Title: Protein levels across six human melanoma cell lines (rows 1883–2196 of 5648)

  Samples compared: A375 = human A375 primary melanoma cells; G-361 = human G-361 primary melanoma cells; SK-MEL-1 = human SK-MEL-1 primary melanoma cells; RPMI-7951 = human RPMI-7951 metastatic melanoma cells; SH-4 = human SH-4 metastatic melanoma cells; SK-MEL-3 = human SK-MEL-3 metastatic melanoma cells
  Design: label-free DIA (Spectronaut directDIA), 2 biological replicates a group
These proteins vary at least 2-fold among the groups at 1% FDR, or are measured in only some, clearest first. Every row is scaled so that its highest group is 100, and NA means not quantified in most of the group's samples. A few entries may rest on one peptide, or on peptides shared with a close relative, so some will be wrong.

gene_name	description	A375	G-361	SK-MEL-1	RPMI-7951	SH-4	SK-MEL-3
TPST1	Protein-tyrosine sulfotransferase 1	22	100	26	58	57	34
USP53	Ubiquitin carboxyl-terminal hydrolase 53	34	30	21	10	100	12
ZNF451	E3 SUMO-protein ligase ZNF451	65	59	34	100	51	22
RP9	Retinitis pigmentosa 9 protein	54	61	39	74	23	100
GNPDA1	Glucosamine-6-phosphate deaminase 1	65	78	63	25	100	88
VTI1A	Vesicle transport through interaction with t-SNAREs homolog 1A	51	50	100	63	44	21
DLX1/DLX5/DLX6/…	Homeobox protein DLX-1	22	21	70	34	100	21
CEP44	Centrosomal protein of 44 kDa	89	50	100	88	81	26
ANKRD36/ANKRD36C/ANKRD36B	Ankyrin repeat domain-containing protein 36A	6	11	23	100	48	91
PTPRG	Receptor-type tyrosine-protein phosphatase gamma	39	48	71	97	100	22
BNIP3	BCL2/adenovirus E1B 19 kDa protein-interacting protein 3	13	8	39	100	20	48
STBD1	Starch-binding domain-containing protein 1	12	32	100	91	44	57
DNAJC12	DnaJ homolog subfamily C member 12	78	63	12	13	51	100
DTX3	Probable E3 ubiquitin-protein ligase DTX3	92	16	100	29	5	20
PLXNB2	Plexin-B2	40	93	100	87	28	90
BAIAP2L1	BAR/IMD domain-containing adapter protein 2-like 1	55	100	57	27	80	59
MYH10	Myosin-10	22	47	39	100	23	40
ABCG2	Broad substrate specificity ATP-binding cassette transporter ABCG2	10	36	100	44	7	26
DIS3	Exosome complex exonuclease RRP44	100	46	40	43	27	42
SNX11	Sorting nexin-11	21	73	100	28	43	90
NCBP2AS2	Protein NCBP2AS2	15	38	100	37	85	43
FAM83G	Protein FAM83G	94	15	30	100	7	4
ZFAND1	AN1-type zinc finger protein 1	69	100	58	25	62	45
ZNG1B/ZNG1A	Zinc-regulated GTPase metalloprotein activator 1B	100	36	59	43	80	17
PON2	Serum paraoxonase/arylesterase 2	15	63	23	29	74	100
PDIA5	Protein disulfide-isomerase A5	26	60	36	100	49	70
CLIC2	Chloride intracellular channel protein 2	9	7	NA	100	5	8
CBX5	Chromobox protein homolog 5	88	39	90	100	47	29
MND1	Meiotic nuclear division protein 1 homolog	20	34	100	60	85	25
TRMT61A	tRNA (adenine(58)-N(1))-methyltransferase catalytic subunit TRMT61A	70	89	25	100	67	90
RFXANK	DNA-binding protein RFXANK	100	52	14	56	32	50
SLC25A4	ADP/ATP translocase 1	25	14	100	26	54	34
TTF2	Transcription termination factor 2	53	49	63	27	100	88
CPNE2	Copine-2	25	30	51	100	66	30
CCND3	G1/S-specific cyclin-D3	NA	100	33	17	88	86
SPTBN1	Spectrin beta chain, non-erythrocytic 1	54	49	67	68	100	26
TANC2	Protein TANC2	100	23	39	32	46	46
PEAK1	Inactive tyrosine-protein kinase PEAK1	23	49	84	100	36	66
MAP1LC3A	Microtubule-associated protein 1 light chain 3 alpha	86	24	22	100	39	84
SPAG6	Sperm-associated antigen 6	28	47	100	29	38	21
FAT1	Protocadherin Fat 1	12	17	100	22	17	27
ERBB2	Receptor tyrosine-protein kinase erbB-2	37	32	21	100	31	53
TMEM97	Sigma intracellular receptor 2	14	37	60	21	40	100
ZNG1F/ZNG1C/ZNG1E	Zinc-regulated GTPase metalloprotein activator 1F	100	47	64	36	88	22
PLGRKT	Plasminogen receptor (KT)	89	59	47	100	63	20
TBC1D22A	TBC1 domain family member 22A	67	83	100	51	42	20
SLC15A4	Solute carrier family 15 member 4	14	19	100	15	13	35
RABGAP1	Rab GTPase-activating protein 1	45	100	25	34	52	32
SEMA5B	Semaphorin-5B	22	20	100	44	45	20
ZFP36L1	mRNA decay activator protein ZFP36L1	7	8	13	100	25	12
SSNA1	Microtubule nucleation factor SSNA1	57	51	17	26	100	17
LMNB2	Lamin-B2	66	49	25	100	26	46
MAD2L1	Mitotic spindle assembly checkpoint protein MAD2A	50	28	76	60	100	33
H1-10	Histone H1.10	94	26	45	100	52	33
TESK2	Dual specificity testis-specific protein kinase 2	13	100	24	9	11	29
GINS1	DNA replication complex GINS protein PSF1	39	24	45	50	100	33
ZCCHC4	rRNA N(6)-adenosine-methyltransferase ZCCHC4	33	23	100	35	16	22
PHYKPL	5-phosphohydroxy-L-lysine phospho-lyase	100	19	8	21	57	12
ADCY6	Adenylate cyclase type 6	24	100	36	39	9	40
ACAD10	Acyl-CoA dehydrogenase family member 10	100	43	24	31	71	48
FAM241A	Uncharacterized protein FAM241A	41	NA	22	100	23	8
PPIB	Peptidyl-prolyl cis-trans isomerase B	55	57	30	100	41	65
SDC4	Syndecan-4	16	16	64	52	100	78
PINX1	PIN2/TERF1-interacting telomerase inhibitor 1	17	31	100	20	28	39
SFSWAP	Splicing factor, suppressor of white-apricot homolog	49	27	100	52	24	24
TM7SF3	Transmembrane 7 superfamily member 3	39	41	100	23	38	94
TPRG1L	Tumor protein p63-regulated gene 1-like protein	37	100	61	41	27	60
THYN1	Thymocyte nuclear protein 1	100	41	39	75	29	57
RP2	Protein XRP2	19	42	31	100	56	41
FAIM	Fas apoptotic inhibitory molecule 1	85	20	52	100	58	57
ICAM1	Intercellular adhesion molecule 1	49	26	35	74	100	28
GOLGA1	Golgin subfamily A member 1	42	100	25	48	54	56
HPS3	BLOC-2 complex member HPS3	17	100	62	36	59	56
TRIM32	E3 ubiquitin-protein ligase TRIM32	64	100	24	43	49	91
SP100	Nuclear autoantigen Sp-100	31	48	29	100	27	87
FBXL18	F-box/LRR-repeat protein 18	100	73	25	93	39	75
ETV3	ETS translocation variant 3	44	100	18	14	36	48
MYO19	Unconventional myosin-XIX	100	32	43	45	48	23
IBA57	Iron-sulfur cluster assembly factor IBA57, mitochondrial	100	28	50	40	65	44
GLRX5	Glutaredoxin-related protein 5, mitochondrial	84	55	29	100	82	73
TRIM9	E3 ubiquitin-protein ligase TRIM9	100	33	18	58	NA	14
HDAC8	Histone deacetylase 8	100	34	22	74	55	12
VAPB	Vesicle-associated membrane protein-associated protein B/C	18	27	40	42	17	100
PACS1	Phosphofurin acidic cluster sorting protein 1	27	73	100	74	64	79
GYS1	Glycogen [starch] synthase, muscle	62	100	28	49	31	30
CCDC71L	Coiled-coil domain-containing protein 71L	31	63	16	100	27	85
CCDC126	Coiled-coil domain-containing protein 126	20	82	45	34	27	100
POLR3F	DNA-directed RNA polymerase III subunit RPC6	100	55	26	57	42	85
MICU1	Calcium uptake protein 1, mitochondrial	33	23	92	100	73	35
PPFIA1	Liprin-alpha-1	58	100	56	25	43	65
NME1	Nucleoside diphosphate kinase A	55	56	100	29	79	61
MYADM	Myeloid-associated differentiation marker	36	20	NA	100	41	14
GFM1	Elongation factor G, mitochondrial	27	46	72	36	100	59
SPECC1	Cytospin-B	25	60	96	100	73	89
IDUA	Alpha-L-iduronidase	47	27	29	39	22	100
SYCE1	Synaptonemal complex central element protein 1	10	100	NA	NA	27	NA
MPP1	55 kDa erythrocyte membrane protein	23	49	100	24	49	73
ABRACL	Costars family protein ABRACL	31	100	72	24	42	46
SIAE	Sialate O-acetylesterase	80	77	17	60	59	100
SPECC1L	Cytospin-A	31	60	56	53	28	100
EIF6	Eukaryotic translation initiation factor 6	100	47	55	75	29	50
PHC2	Polyhomeotic-like protein 2	100	27	78	87	68	50
RPS6KA4	Ribosomal protein S6 kinase alpha-4	26	24	54	34	57	100
IL6ST	Interleukin-6 receptor subunit beta	38	24	31	54	100	54
FAHD2B	Oxaloacetate tautomerase FAHD2B, mitochondrial	17	100	32	22	20	42
ERBIN	Erbin	26	48	68	49	100	42
HSPA5	Endoplasmic reticulum chaperone BiP	74	64	29	100	73	51
NISCH	Nischarin	52	26	27	42	100	43
ANXA11	Annexin A11	100	53	85	84	57	31
TOR1A	Torsin-1A	100	68	23	62	61	41
GALNS	N-acetylgalactosamine-6-sulfatase	25	52	18	97	45	100
TAP2	Antigen peptide transporter 2	16	24	21	69	35	100
UBE2H	Ubiquitin-conjugating enzyme E2 H	32	89	84	31	100	77
ERF	ETS domain-containing transcription factor ERF	47	84	26	50	30	100
ARID3A	AT-rich interactive domain-containing protein 3A	10	92	100	27	40	26
SETD3	Actin-histidine N-methyltransferase	64	100	26	77	73	49
NRM	Nurim	16	26	19	100	36	32
SPATS2L	SPATS2-like protein	100	22	37	83	32	29
DMAC2L	ATP synthase subunit s, mitochondrial	58	48	89	59	28	100
SOAT1	Sterol O-acyltransferase 1	19	15	100	23	15	98
EFR3A	Protein EFR3 homolog A	21	27	22	45	100	38
TLE1	Transducin-like enhancer protein 1	100	74	41	82	26	62
ABCC3	ATP-binding cassette sub-family C member 3	36	NA	6	100	NA	NA
SNX10	Sorting nexin-10	14	55	100	27	14	25
NARS2	Asparaginyl-tRNA synthetase	28	56	48	24	49	100
BSG	Basigin	58	25	28	100	60	39
SREK1IP1	Protein SREK1IP1	80	97	100	NA	9	52
SECTM1	Secreted and transmembrane protein 1	12	NA	19	24	NA	100
GGT7	Glutathione hydrolase 7	24	20	57	37	45	100
SCML4	Sex comb on midleg-like protein 4	8	26	100	5	9	6
SNAP29	Synaptosomal-associated protein 29	30	69	100	56	96	32
MPG	DNA-3-methyladenine glycosylase	100	73	93	86	67	28
DIRAS1	GTP-binding protein Di-Ras1	16	50	87	28	100	25
MX1	Interferon-induced GTP-binding protein Mx1	30	40	23	100	29	97
FAM193A	Protein FAM193A	32	21	100	44	36	23
NAPG	Gamma-soluble NSF attachment protein	29	92	100	69	51	65
SV2A	Synaptic vesicle glycoprotein 2A	83	23	100	57	83	40
TMEM161B	Transmembrane protein 161B	34	18	93	8	56	100
C16orf86	Uncharacterized protein C16orf86	100	20	NA	38	14	15
TXNDC15	Thioredoxin domain-containing protein 15	19	59	73	39	100	76
RBFOX2	RNA binding protein fox-1 homolog 2	66	53	69	100	25	40
NXF2	Nuclear RNA export factor 2	100	11	NA	15	NA	NA
TMEM9B	Transmembrane protein 9B	12	23	100	17	38	60
IFT140	Intraflagellar transport protein 140 homolog	100	40	19	32	22	29
ITGA7	Integrin alpha-7	13	100	25	34	51	59
MBD6	Methyl-CpG-binding domain protein 6	22	18	100	19	20	19
MARS2	Methionine--tRNA ligase, mitochondrial	39	85	83	26	74	100
PPP2R3A	Serine/threonine-protein phosphatase 2A regulatory subunit B'' subunit alpha	66	100	45	56	40	19
C6orf47	Uncharacterized protein C6orf47	21	32	49	100	54	47
SH3PXD2B	SH3 and PX domain-containing protein 2B	39	100	36	29	28	44
NANP	N-acylneuraminate-9-phosphatase	34	42	26	47	70	100
HMGXB4	HMG domain-containing protein 4	73	17	77	100	69	34
CLIP2	CAP-Gly domain-containing linker protein 2	61	100	37	34	56	28
FKBP4	Peptidyl-prolyl cis-trans isomerase FKBP4	46	30	100	27	44	35
USP44	Ubiquitin carboxyl-terminal hydrolase 44	41	21	29	100	19	39
RIOX1	Ribosomal oxygenase 1	65	100	57	52	26	77
IRF2BP2	Interferon regulatory factor 2-binding protein 2	73	26	38	100	40	34
FAM98B	Protein FAM98B	91	74	90	100	27	44
COLGALT2	Procollagen galactosyltransferase 2	85	25	26	87	98	100
SBDS	Ribosome maturation protein SBDS	43	54	30	40	57	100
MICU2	Calcium uptake protein 2, mitochondrial	38	25	100	92	83	25
MFAP3	Microfibril-associated glycoprotein 3	28	78	100	17	35	52
REXO2	Oligoribonuclease, mitochondrial	100	56	50	82	30	88
UBR1	E3 ubiquitin-protein ligase UBR1	100	66	43	64	27	43
CITED4	Cbp/p300-interacting transactivator 4	100	NA	24	NA	9	NA
PRXL2B	Prostamide/prostaglandin F synthase	33	83	100	42	28	77
SNX18	Sorting nexin-18	27	53	32	58	100	31
TXNDC12	Thioredoxin domain-containing protein 12	83	63	28	100	61	70
CCAR2	Cell cycle and apoptosis regulator protein 2	62	30	59	100	37	35
USP36	Ubiquitin carboxyl-terminal hydrolase 36	38	100	49	29	33	69
PFKFB3	6-phosphofructo-2-kinase/fructose-2,6-bisphosphatase 3	65	52	75	40	100	24
SDC1	Syndecan-1	7	37	77	33	30	100
NIPSNAP2	Protein NipSnap homolog 2	34	39	45	36	29	100
NCAPD2	Condensin complex subunit 1	54	56	69	98	100	31
MYL6	Myosin light polypeptide 6	28	59	44	100	30	53
PLD6	Mitochondrial cardiolipin hydrolase	11	28	23	16	63	100
SPAG9	C-Jun-amino-terminal kinase-interacting protein 4	51	65	100	28	58	89
YBEY	Endoribonuclease YbeY	99	86	16	88	64	100
RFC1	Replication factor C subunit 1	27	36	89	100	47	46
DDX50	ATP-dependent RNA helicase DDX50	70	36	42	100	59	23
RALGPS2	Ras-specific guanine nucleotide-releasing factor RalGPS2	61	76	24	23	100	93
STAT5A	Signal transducer and activator of transcription 5A	71	100	84	26	84	62
FNBP1L	Formin-binding protein 1-like	34	100	44	29	45	75
TSC1	Hamartin	43	100	31	26	44	58
DLGAP1	Disks large-associated protein 1	21	100	NA	NA	18	10
LETMD1	LETM1 domain-containing protein 1	100	43	33	47	14	37
PDE3A	cGMP-inhibited 3',5'-cyclic phosphodiesterase 3A	100	49	69	5	21	30
TNIK	TRAF2 and NCK-interacting protein kinase	41	63	69	40	24	100
MGAT5	Alpha-1,6-mannosylglycoprotein 6-beta-N-acetylglucosaminyltransferase A	25	61	100	23	98	80
RXRB	Retinoic acid receptor RXR-beta	56	34	66	100	99	22
BOLA1	BolA-like protein 1	21	64	36	27	100	32
DCP2	m7GpppN-mRNA hydrolase	100	25	75	60	88	72
TRIM26	Tripartite motif-containing protein 26	27	49	100	52	78	55
KARS1	Lysine--tRNA ligase	100	54	64	66	58	30
STXBP4	Syntaxin-binding protein 4	18	40	100	33	46	65
RAD23A	UV excision repair protein RAD23 homolog A	100	43	65	38	55	26
SMC6	Structural maintenance of chromosomes protein 6	82	60	26	100	44	61
RIN3	Ras and Rab interactor 3	24	18	19	100	38	16
ARMCX2	Armadillo repeat-containing X-linked protein 2	NA	25	13	78	13	100
RIF1	Telomere-associated protein RIF1	26	47	64	76	100	49
SLC25A30	Kidney mitochondrial carrier protein 1	14	30	100	19	25	60
TLN2	Talin-2	48	7	83	100	19	64
CYTL1	Cytokine-like protein 1	12	NA	100	30	NA	34
CAMK2D	Calcium/calmodulin-dependent protein kinase type II subunit delta	68	30	100	51	33	65
URGCP	Up-regulator of cell proliferation	24	53	76	62	33	100
GCLC	Glutamate--cysteine ligase catalytic subunit	95	50	100	26	92	40
BCL3	B-cell lymphoma 3 protein	80	NA	NA	100	24	10
XXYLT1	Xyloside xylosyltransferase 1	23	20	6	100	45	32
FLOT1	Flotillin-1	28	36	100	69	66	45
ABR	Active breakpoint cluster region-related protein	100	29	67	53	49	53
LIMS1	LIM and senescent cell antigen-like-containing domain protein 1	25	27	52	100	32	29
LGSN	Lengsin	59	30	91	100	29	30
ADISSP	Adipose-secreted signaling protein	47	69	26	79	100	99
ALDH3A2	Aldehyde dehydrogenase family 3 member A2	84	24	37	100	55	90
SELENOS	Selenoprotein S	16	100	60	92	44	69
EIF2AK2	Interferon-induced, double-stranded RNA-activated protein kinase	47	55	28	63	41	100
SLC49A4	Solute carrier family 49 member 4	12	66	47	8	29	100
THEM4	Acyl-coenzyme A thioesterase THEM4	100	36	54	33	98	92
TMEM214	Transmembrane protein 214	23	81	19	100	64	78
PKNOX1/PKNOX2	Homeobox protein PKNOX1	57	30	37	100	53	19
YES1	Tyrosine-protein kinase Yes	31	40	100	29	64	47
TIMP1	Metalloproteinase inhibitor 1	45	53	28	100	85	85
TATDN3	Deoxyribonuclease TATDN3	100	24	24	24	31	43
ZNF318	Zinc finger protein 318	53	46	50	100	71	23
MZT2A	Mitotic-spindle organizing protein 2A	100	54	91	27	20	61
HNRNPF	Heterogeneous nuclear ribonucleoprotein F	100	51	73	80	79	29
PYCARD	Apoptosis-associated speck-like protein containing a CARD	10	65	10	37	19	100
GPC6	Glypican-6	100	50	14	NA	16	NA
COPZ2	Coatomer subunit zeta-2	42	27	37	100	28	65
SHPRH	E3 ubiquitin-protein ligase SHPRH	14	35	53	21	80	100
SPTBN4	Spectrin beta chain, non-erythrocytic 4	6	7	23	72	100	38
PANK2	Pantothenate kinase 2, mitochondrial	35	56	24	49	51	100
NECAP1	Adaptin ear-binding coat-associated protein 1	60	43	100	28	52	61
TMEM259	Membralin	11	100	30	36	47	44
UQCC2	Ubiquinol-cytochrome c reductase complex assembly factor 2	51	32	29	55	40	100
MDH1	Malate dehydrogenase, cytoplasmic	44	97	100	29	66	49
PTPN13	Tyrosine-protein phosphatase non-receptor type 13	27	51	15	100	48	40
ABCC4	ATP-binding cassette sub-family C member 4	56	46	40	19	100	22
PRKACB	cAMP-dependent protein kinase catalytic subunit beta	34	42	22	68	42	100
CIR1	Corepressor interacting with RBPJ 1	64	77	37	100	25	54
AKTIP	AKT-interacting protein	37	22	100	38	36	26
SH3TC2	SH3 domain and tetratricopeptide repeat-containing protein 2	38	25	100	14	26	46
RARS2	Probable arginine--tRNA ligase, mitochondrial	36	75	26	100	34	50
EPHA4	Ephrin type-A receptor 4	54	100	NA	22	14	73
SIGMAR1	Sigma non-opioid intracellular receptor 1	43	33	8	40	100	57
STARD3	StAR-related lipid transfer protein 3	17	27	42	100	17	20
CRYZL1	Quinone oxidoreductase-like protein 1	42	57	100	34	42	29
NDUFAF5	Arginine-hydroxylase NDUFAF5, mitochondrial	39	53	40	24	69	100
NLRX1	NLR family member X1	100	27	29	27	50	72
ATL3	Atlastin-3	19	33	39	100	30	48
UBAC2	Ubiquitin-associated domain-containing protein 2	17	46	67	42	100	68
TMEM106B	Transmembrane protein 106B	21	58	31	25	31	100
ZPR1	Zinc finger protein ZPR1	100	31	71	64	46	51
SLC25A36	Solute carrier family 25 member 36	50	34	38	15	95	100
TOP2A	DNA topoisomerase 2-alpha	20	80	80	100	79	51
MADD	MAP kinase-activating death domain protein	59	41	100	23	38	38
ATP6AP2	Renin receptor	17	43	59	29	69	100
CDKN2C	Cyclin-dependent kinase 4 inhibitor C	88	11	24	100	26	42
ERRFI1	ERBB receptor feedback inhibitor 1	100	9	22	59	6	18
ARPC1A	Actin-related protein 2/3 complex subunit 1A	25	49	34	100	28	53
AARS1	Alanine--tRNA ligase, cytoplasmic	100	50	78	48	57	32
ATP6AP1	V-type proton ATPase subunit S1	22	48	99	22	58	100
LARP4B	La-related protein 4B	80	39	78	100	80	31
PPM1E	Protein phosphatase 1E	81	100	85	15	NA	19
LARP4	La-related protein 4	58	67	45	29	100	58
PTDSS2	Phosphatidylserine synthase 2	11	54	28	37	47	100
OSBPL1A	Oxysterol-binding protein-related protein 1	32	100	67	25	32	85
BCAS3	BCAS3 microtubule associated cell migration factor	78	52	85	33	100	28
DTX3L	E3 ubiquitin-protein ligase DTX3L	49	27	36	53	83	100
NCAPH	Condensin complex subunit 2	56	55	66	100	94	28
RRP9	U3 small nucleolar RNA-interacting protein 2	74	100	30	47	49	69
ATXN7L3B	Ataxin-7-like protein 3B	65	45	100	27	83	51
CLEC2B	C-type lectin domain family 2 member B	16	22	77	95	78	100
VANGL2	Vang-like protein 2	52	100	27	81	12	39
COL6A2	Collagen alpha-2(VI) chain	11	30	8	100	5	6
ARHGAP24	Rho GTPase-activating protein 24	23	100	NA	86	13	NA
TRPC4AP	Short transient receptor potential channel 4-associated protein	28	97	100	29	55	83
CHEK1	Serine/threonine-protein kinase Chk1	24	20	84	28	100	82
ARHGAP32	Rho GTPase-activating protein 32	60	29	100	27	48	24
ST3GAL5	Lactosylceramide alpha-2,3-sialyltransferase	14	100	50	19	43	35
RCAN1	Calcipressin-1	46	21	30	46	35	100
WDR73	Integrator complex assembly factor WDR73	24	40	11	31	31	100
FARP1	FERM, ARHGEF and pleckstrin domain-containing protein 1	95	80	87	27	100	31
MIGA2	Mitoguardin 2	17	100	NA	73	34	83
FXYD5	FXYD domain-containing ion transport regulator 5	13	59	48	86	75	100
IRAK1	Interleukin-1 receptor-associated kinase 1	100	34	38	37	38	26
DOT1L	Histone-lysine N-methyltransferase, H3 lysine-79 specific	53	22	93	64	100	30
NAP1L1	Nucleosome assembly protein 1-like 1	38	39	100	45	54	31
CYSTM1	Cysteine-rich and transmembrane domain-containing protein 1	25	68	100	15	61	93
TCF7L2	Transcription factor 7-like 2	100	25	32	8	NA	NA
SART3	Spliceosome associated factor 3, U4/U6 recycling protein	100	71	31	76	48	72
WDSUB1	WD repeat, SAM and U-box domain-containing protein 1	18	51	100	26	42	14
CTBP2	C-terminal-binding protein 2	100	57	49	96	73	32
MTFR1	Mitochondrial fission regulator 1	100	47	99	52	99	31
TSPAN6	Tetraspanin-6	23	61	80	17	30	100
SPRYD4	SPRY domain-containing protein 4	52	98	27	50	51	100
NAPB	Beta-soluble NSF attachment protein	24	100	12	45	83	66
NIBAN2	Protein Niban 2	74	63	23	100	28	29
PGM3	Phosphoacetylglucosamine mutase	52	73	37	100	20	63
WDR70	WD repeat-containing protein 70	100	66	38	80	28	51
UBR7	Putative E3 ubiquitin-protein ligase UBR7	59	28	38	72	100	44
FXN	Frataxin, mitochondrial	78	100	47	31	73	80
GULP1	PTB domain-containing engulfment adapter protein 1	64	30	40	100	82	56
CLU	Clusterin	NA	9	NA	100	9	NA
CHST11	Carbohydrate sulfotransferase 11	14	33	100	10	44	32
ACADM	Medium-chain specific acyl-CoA dehydrogenase, mitochondrial	70	73	100	33	44	94
POLE4	DNA polymerase epsilon subunit 4	18	79	39	56	90	100
ANKRD11	Ankyrin repeat domain-containing protein 11	57	36	66	100	57	21
COL14A1	Collagen alpha-1(XIV) chain	7	16	100	NA	61	31
DMD	Dystrophin	15	44	40	100	11	64
RPRD1A	Regulation of nuclear pre-mRNA domain-containing protein 1A	66	62	28	53	100	56
ST7	Suppressor of tumorigenicity 7 protein	10	76	100	66	90	79
WDR1	WD repeat-containing protein 1	25	22	100	32	30	25
ZNF622	Cytoplasmic 60S subunit biogenesis factor ZNF622	82	100	64	29	37	77